== Protein distribution across whole cells, cytosol and a mitochondria-enriched fraction of the marine protist Paradiplonema papillatum (rows 1–141 of 564) ==

Diplonemids are abundant marine flagellates and the sister group of kinetoplastids such as trypanosomes. Axenically grown Paradiplonema papillatum cells were broken by nitrogen cavitation and separated on a two-step sucrose gradient: the material above the 36% layer was taken as cytosol, and the 36/60% interface as the mitochondria-enriched fraction. The study's focus was the mitochondrial pyruvate dehydrogenase complex, whose usual E1 subunit in diplonemids has been replaced by an aceE protein of archaeal origin.

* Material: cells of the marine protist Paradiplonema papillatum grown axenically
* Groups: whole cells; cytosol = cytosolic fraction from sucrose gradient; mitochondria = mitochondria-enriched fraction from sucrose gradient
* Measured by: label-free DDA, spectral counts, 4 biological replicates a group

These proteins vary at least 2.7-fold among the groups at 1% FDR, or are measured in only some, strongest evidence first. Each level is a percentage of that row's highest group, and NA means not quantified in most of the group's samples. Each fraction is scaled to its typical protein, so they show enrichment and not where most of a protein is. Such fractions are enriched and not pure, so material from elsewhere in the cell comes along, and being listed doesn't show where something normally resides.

DIPPA_12141.mRNA.1 (Elongation factor 2): whole cells = 49, cytosol = 100, mitochondria = <1; DIPPA_28762.mRNA.1: whole cells = 60, cytosol = 100, mitochondria = 2; DIPPA_18294.mRNA.1 (Glyceraldehyde-3-phosphate dehydrogenase): whole cells = 52, cytosol = 100, mitochondria = 2; DIPPA_11297.mRNA.1: whole cells = 54, cytosol = 100, mitochondria = 3; DIPPA_34874.mRNA.1: whole cells = 53, cytosol = 100, mitochondria = 2; DIPPA_23181.mRNA.1: whole cells = 61, cytosol = 100, mitochondria = 2; DIPPA_05931.mRNA.1: whole cells = 56, cytosol = 100, mitochondria = 2; DIPPA_09584.mRNA.1 (Chaperone protein ClpB1): whole cells = 46, cytosol = 100, mitochondria = 2; DIPPA_18314.mRNA.1 (Putative G3BP-like protein): whole cells = 35, cytosol = 100, mitochondria = 1; DIPPA_30351.mRNA.1: whole cells = 56, cytosol = 100, mitochondria = 2; DIPPA_33173.mRNA.1 (DEAD-box ATP-dependent RNA helicase 8): whole cells = 71, cytosol = 100, mitochondria = 2; DIPPA_05719.mRNA.1 (hypothetical protein): whole cells = 62, cytosol = 100, mitochondria = 4; DIPPA_19148.mRNA.1: whole cells = 33, cytosol = 100, mitochondria = 2; DIPPA_10826.mRNA.1 (40S ribosomal protein S2-2): whole cells = 56, cytosol = 100, mitochondria = 5; DIPPA_24838.mRNA.1 (40S ribosomal protein S5): whole cells = 54, cytosol = 100, mitochondria = 3; DIPPA_20787.mRNA.1: whole cells = 54, cytosol = 100, mitochondria = 3; DIPPA_04617.mRNA.1 (6-phosphogluconate dehydrogenase decarboxylating): whole cells = 42, cytosol = 100, mitochondria = 2; DIPPA_33869.mRNA.1 (Kinesin heavy chain): whole cells = 59, cytosol = 100, mitochondria = 3; DIPPA_04599.mRNA.1 (Serine hydroxymethyltransferase 4): whole cells = 63, cytosol = 100, mitochondria = 2; DIPPA_27155.mRNA.1 (Polyadenylate-binding protein cytoplasmic and nuclear): whole cells = 59, cytosol = 100, mitochondria = 3; DIPPA_05630.mRNA.1 (Fumarylacetoacetase): whole cells = 40, cytosol = 100, mitochondria = 3.
DIPPA_05673.mRNA.1 (60S ribosomal protein L10): whole cells = 66, cytosol = 100, mitochondria = 3; DIPPA_21784.mRNA.1: whole cells = 37, cytosol = 100, mitochondria = 4; DIPPA_21522.mRNA.1 (40S ribosomal protein S16): whole cells = 53, cytosol = 100, mitochondria = 3; DIPPA_04546.mRNA.1 (Staphylococcal nuclease domain-containing protein 1): whole cells = 54, cytosol = 100, mitochondria = 2; DIPPA_09481.mRNA.1 (Myosin heavy chain kinase A): whole cells = 64, cytosol = 4, mitochondria = 100; DIPPA_15219.mRNA.1: whole cells = 46, cytosol = 100, mitochondria = 5; DIPPA_33563.mRNA.1 (Isocitrate dehydrogenase 2): whole cells = 61, cytosol = 100, mitochondria = 7; DIPPA_32269.mRNA.1 (hypothetical protein): whole cells = 64, cytosol = 100, mitochondria = 4; DIPPA_07837.mRNA.1 (40S ribosomal protein S10-1): whole cells = 71, cytosol = 100, mitochondria = 4; DIPPA_22663.mRNA.1 (ATP-dependent RNA helicase uap56): whole cells = 51, cytosol = 100, mitochondria = 4; DIPPA_23040.mRNA.1: whole cells = 70, cytosol = 100, mitochondria = 6; DIPPA_27834.mRNA.1: whole cells = 55, cytosol = 100, mitochondria = 5; DIPPA_12519.mRNA.1 (40S ribosomal protein S6): whole cells = 67, cytosol = 100, mitochondria = 5; DIPPA_05161.mRNA.1: whole cells = 65, cytosol = 100, mitochondria = 9; DIPPA_29967.mRNA.1 (hypothetical protein TraAM80_08378 partial): whole cells = 66, cytosol = 5, mitochondria = 100; DIPPA_00907.mRNA.1: whole cells = 51, cytosol = 100, mitochondria = 4; DIPPA_00204.mRNA.1: whole cells = 25, cytosol = 100, mitochondria = 5; DIPPA_04069.mRNA.1: whole cells = 60, cytosol = 100, mitochondria = 7; DIPPA_22991.mRNA.1: whole cells = 39, cytosol = 100, mitochondria = 7; DIPPA_31879.mRNA.1 (60S ribosomal protein L7): whole cells = 54, cytosol = 100, mitochondria = 7; DIPPA_23476.mRNA.1: whole cells = 57, cytosol = 100, mitochondria = 8.
DIPPA_15650.mRNA.1: whole cells = 37, cytosol = 100, mitochondria = 6; DIPPA_07851.mRNA.1: whole cells = 57, cytosol = 100, mitochondria = 5; DIPPA_28182.mRNA.1 (La protein homolog): whole cells = 29, cytosol = 100, mitochondria = 4; DIPPA_03970.mRNA.1 (60S ribosomal protein L15): whole cells = 63, cytosol = 100, mitochondria = 9; DIPPA_22642.mRNA.1: whole cells = 41, cytosol = 100, mitochondria = 6; DIPPA_20103.mRNA.1 (Glutathione S-transferase 1 isoform D): whole cells = 60, cytosol = 100, mitochondria = 6; DIPPA_11530.mRNA.1 (60S ribosomal protein L8-1): whole cells = 44, cytosol = 100, mitochondria = 6; DIPPA_03337.mRNA.1: whole cells = 80, cytosol = 8, mitochondria = 100; DIPPA_16555.mRNA.1: whole cells = 57, cytosol = 100, mitochondria = 7; DIPPA_00523.mRNA.1: whole cells = 42, cytosol = 100, mitochondria = 9; DIPPA_33414.mRNA.1 (ATP-dependent RNA helicase DBP2): whole cells = 60, cytosol = 100, mitochondria = 6; DIPPA_34509.mRNA.1: whole cells = 40, cytosol = 100, mitochondria = 5; DIPPA_34398.mRNA.1 (nuclear segregation protein putative): whole cells = 40, cytosol = 100, mitochondria = 3; DIPPA_10221.mRNA.1 (hypothetical protein): whole cells = 62, cytosol = 100, mitochondria = 9; DIPPA_03543.mRNA.1 (mRNA export factor elf1): whole cells = 24, cytosol = 100, mitochondria = 4; DIPPA_09352.mRNA.1: whole cells = 52, cytosol = 100, mitochondria = 8; DIPPA_12853.mRNA.1 (60S ribosomal protein L6): whole cells = 49, cytosol = 100, mitochondria = 7; DIPPA_08356.mRNA.1: whole cells = 43, cytosol = 100, mitochondria = 9; DIPPA_22841.mRNA.1 (cytochrome C oxidase subunit IV putative): whole cells = 71, cytosol = 7, mitochondria = 100; DIPPA_22175.mRNA.1 (Mitogen-activated protein kinase kinase kinase A): whole cells = 58, cytosol = 100, mitochondria = 8; DIPPA_07823.mRNA.1 (60S ribosomal protein L17): whole cells = 36, cytosol = 100, mitochondria = 6.
DIPPA_13491.mRNA.1: whole cells = 42, cytosol = 100, mitochondria = 9; DIPPA_01831.mRNA.1 (Enolase): whole cells = 58, cytosol = 100, mitochondria = 11; DIPPA_04502.mRNA.1 (hypothetical protein conserved): whole cells = 62, cytosol = 8, mitochondria = 100; DIPPA_32260.mRNA.1 (hypothetical protein): whole cells = 78, cytosol = 100, mitochondria = 9; DIPPA_31488.mRNA.1 (60S ribosomal protein L22): whole cells = 35, cytosol = 100, mitochondria = 6; DIPPA_01301.mRNA.1: whole cells = 28, cytosol = 100, mitochondria = 5; DIPPA_24260.mRNA.1 (Sex-lethal homolog): whole cells = 59, cytosol = 100, mitochondria = 8; DIPPA_32745.mRNA.1 (Aspartyl aminopeptidase 4): whole cells = 32, cytosol = 100, mitochondria = 4; DIPPA_07808.mRNA.1 (40S ribosomal protein SA): whole cells = 55, cytosol = 100, mitochondria = 6; DIPPA_06228.mRNA.1: whole cells = 65, cytosol = 100, mitochondria = 5; DIPPA_10731.mRNA.1: whole cells = 57, cytosol = 100, mitochondria = 6; DIPPA_28807.mRNA.1 (hypothetical protein): whole cells = 41, cytosol = 100, mitochondria = 7; DIPPA_16497.mRNA.1: whole cells = 66, cytosol = 100, mitochondria = 6; DIPPA_34173.mRNA.1 (Transaldolase 1): whole cells = 59, cytosol = 100, mitochondria = 3; DIPPA_05840.mRNA.1 (40S ribosomal protein S7): whole cells = 61, cytosol = 100, mitochondria = 11; DIPPA_21500.mRNA.1 (60S acidic ribosomal protein P0-1): whole cells = 53, cytosol = 100, mitochondria = 9; DIPPA_24802.mRNA.1 (60S ribosomal protein L11-1): whole cells = 63, cytosol = 100, mitochondria = 9; DIPPA_26423.mRNA.1 (Inosine-5'-monophosphate dehydrogenase): whole cells = 50, cytosol = 100, mitochondria = 10; DIPPA_13603.mRNA.1 (60S ribosomal protein L35-3): whole cells = 49, cytosol = 100, mitochondria = 8; DIPPA_16038.mRNA.1 (Guanosine nucleotide diphosphate dissociation inhibitor 2): whole cells = 63, cytosol = 100, mitochondria = 8; DIPPA_32619.mRNA.1: whole cells = 62, cytosol = 100, mitochondria = 8.
DIPPA_09663.mRNA.1 (60S ribosomal protein L34): whole cells = 58, cytosol = 100, mitochondria = 11; DIPPA_30827.mRNA.1 (Glutamate dehydrogenase 2): whole cells = 71, cytosol = 100, mitochondria = 16; DIPPA_21498.mRNA.1 (40S ribosomal protein S17-3): whole cells = 36, cytosol = 100, mitochondria = 8; DIPPA_00960.mRNA.1 (conserved hypothetical protein): whole cells = 52, cytosol = 8, mitochondria = 100; TR81665__c0_g1_i1__m.16197 (#MITO 0 #PFAM 2 x PF00076.17 RRM_1 RNA recognition motif. (a.k.a. RRM, RBD, or RNP domain)): whole cells = 44, cytosol = 100, mitochondria = 8; DIPPA_15698.mRNA.1 (Protein transport protein Sec61 subunit alpha): whole cells = 18, cytosol = 7, mitochondria = 100; DIPPA_21520.mRNA.1 (60S ribosomal protein L25): whole cells = 64, cytosol = 100, mitochondria = 12; DIPPA_04824.mRNA.1: whole cells = 36, cytosol = 100, mitochondria = 8; DIPPA_05599.mRNA.1: whole cells = 77, cytosol = 100, mitochondria = 16; DIPPA_09048.mRNA.1: whole cells = 45, cytosol = 100, mitochondria = 12; DIPPA_06574.mRNA.1 (60S ribosomal protein L18a-2): whole cells = 67, cytosol = 100, mitochondria = 9; DIPPA_26474.mRNA.1 (Calcium-binding protein CML19): whole cells = 54, cytosol = 12, mitochondria = 100; DIPPA_30071.mRNA.1 (Bifunctional purine biosynthesis protein ADE17): whole cells = 34, cytosol = 100, mitochondria = 6; DIPPA_22119.mRNA.1 (ADP ATP carrier protein): whole cells = 65, cytosol = 14, mitochondria = 100; DIPPA_19270.mRNA.1: whole cells = 49, cytosol = 100, mitochondria = 11; DIPPA_07782.mRNA.1: whole cells = 84, cytosol = 100, mitochondria = 10; DIPPA_01907.mRNA.1: whole cells = 54, cytosol = 100, mitochondria = 14; DIPPA_26691.mRNA.1: whole cells = 61, cytosol = 100, mitochondria = 17; DIPPA_11751.mRNA.1 (hypothetical protein DQ04_00321030): whole cells = 53, cytosol = 16, mitochondria = 100; DIPPA_12261.mRNA.1 (hypothetical protein): whole cells = 16, cytosol = 5, mitochondria = 100; DIPPA_25972.mRNA.1 (hypothetical protein): whole cells = 59, cytosol = 100, mitochondria = 13.
DIPPA_22115.mRNA.1 (Heat shock 70 kDa protein): whole cells = 54, cytosol = 100, mitochondria = 19; DIPPA_24574.mRNA.1: whole cells = 44, cytosol = 100, mitochondria = 12; DIPPA_32830.mRNA.1 (Phosphoglycerate kinase glycosomal): whole cells = 85, cytosol = 16, mitochondria = 100; DIPPA_21649.mRNA.1: whole cells = 54, cytosol = 100, mitochondria = 19; DIPPA_05873.mRNA.1: whole cells = 8, cytosol = 100, mitochondria = NA; DIPPA_23471.mRNA.1 (Caltractin): whole cells = 59, cytosol = 9, mitochondria = 100; DIPPA_12072.mRNA.1 (hypothetical protein): whole cells = 63, cytosol = 100, mitochondria = 16; DIPPA_05558.mRNA.1 (hypothetical protein TraAM80_06864): whole cells = 62, cytosol = 100, mitochondria = 17; DIPPA_19982.mRNA.1 (ATP synthase gamma chain): whole cells = 90, cytosol = 18, mitochondria = 100; DIPPA_30384.mRNA.1 (hypothetical protein): whole cells = 59, cytosol = 100, mitochondria = 21; DIPPA_15765.mRNA.1: whole cells = 59, cytosol = 7, mitochondria = 100; DIPPA_14880.mRNA.1: whole cells = 85, cytosol = 13, mitochondria = 100; DIPPA_23876.mRNA.1 (hypothetical protein): whole cells = 7, cytosol = 100, mitochondria = NA; DIPPA_03130.mRNA.1: whole cells = 46, cytosol = 100, mitochondria = 13; DIPPA_24815.mRNA.1 (40S ribosomal protein S19-1): whole cells = 42, cytosol = 100, mitochondria = 15; DIPPA_02835.mRNA.1 (Eukaryotic translation initiation factor 3 subunit A): whole cells = 20, cytosol = 100, mitochondria = NA; DIPPA_19967.mRNA.1 (hypothetical protein): whole cells = 53, cytosol = 100, mitochondria = 11; DIPPA_00719.mRNA.1 (hypothetical protein): whole cells = 39, cytosol = 100, mitochondria = 15; DIPPA_00833.mRNA.1 (Casein kinase I): whole cells = 64, cytosol = 100, mitochondria = 14; DIPPA_00043.mRNA.1 (Probable secretory pathway GDP dissociation inhibitor 1): whole cells = 87, cytosol = 100, mitochondria = 13; DIPPA_11063.mRNA.1: whole cells = 54, cytosol = 100, mitochondria = 10.
DIPPA_26684.mRNA.1 (60S ribosomal protein L13): whole cells = 55, cytosol = 100, mitochondria = 18; DIPPA_02896.mRNA.1 (conserved hypothetical protein): whole cells = 77, cytosol = 19, mitochondria = 100; DIPPA_21987.mRNA.1 (Pyrophosphate-fructose 6-phosphate 1-phosphotransferase (Ppi-dependent phosphofructokinase)): whole cells = 43, cytosol = 10, mitochondria = 100; DIPPA_01165.mRNA.1 (hypothetical protein): whole cells = 53, cytosol = 100, mitochondria = 15; DIPPA_24880.mRNA.1 (40S ribosomal protein S18): whole cells = 60, cytosol = 100, mitochondria = 20; DIPPA_28765.mRNA.1: whole cells = 30, cytosol = 100, mitochondria = 8; DIPPA_18463.mRNA.1 (flagellar protein essential for flagellar pocket biogenesis): whole cells = 40, cytosol = 8, mitochondria = 100; DIPPA_22579.mRNA.1 (Importin subunit beta-3): whole cells = 12, cytosol = 100, mitochondria = NA; DIPPA_00520.mRNA.1 (ATP-dependent protease ATPase subunit HslU1): whole cells = 35, cytosol = 11, mitochondria = 100; DIPPA_12115.mRNA.1 (hypothetical protein): whole cells = 53, cytosol = 100, mitochondria = 22; DIPPA_01194.mRNA.1 (Prolyl endopeptidase): whole cells = 36, cytosol = 100, mitochondria = 12; DIPPA_15717.mRNA.1: whole cells = 64, cytosol = 100, mitochondria = 27; DIPPA_21643.mRNA.1 (hypothetical protein DQ04_00571070): whole cells = 64, cytosol = 14, mitochondria = 100; DIPPA_02697.mRNA.1: whole cells = 83, cytosol = 12, mitochondria = 100; DIPPA_29380.mRNA.1 (Flagellar Member 1): whole cells = 68, cytosol = 11, mitochondria = 100.

Elongation factor 2, glyceraldehyde-3-phosphate dehydrogenase, polyadenylate-binding protein and many cytosolic ribosomal proteins peak in the cytosol and fall to a few percent in the mitochondrial fraction, as expected for the cytoplasmic translation machinery. Serine hydroxymethyltransferase 2, a name usually given to the mitochondrial isoform, instead peaks in the mitochondrial fraction. That fraction comes from a crude sucrose interface, so enrichment there is suggestive of mitochondrial location rather than proof of it.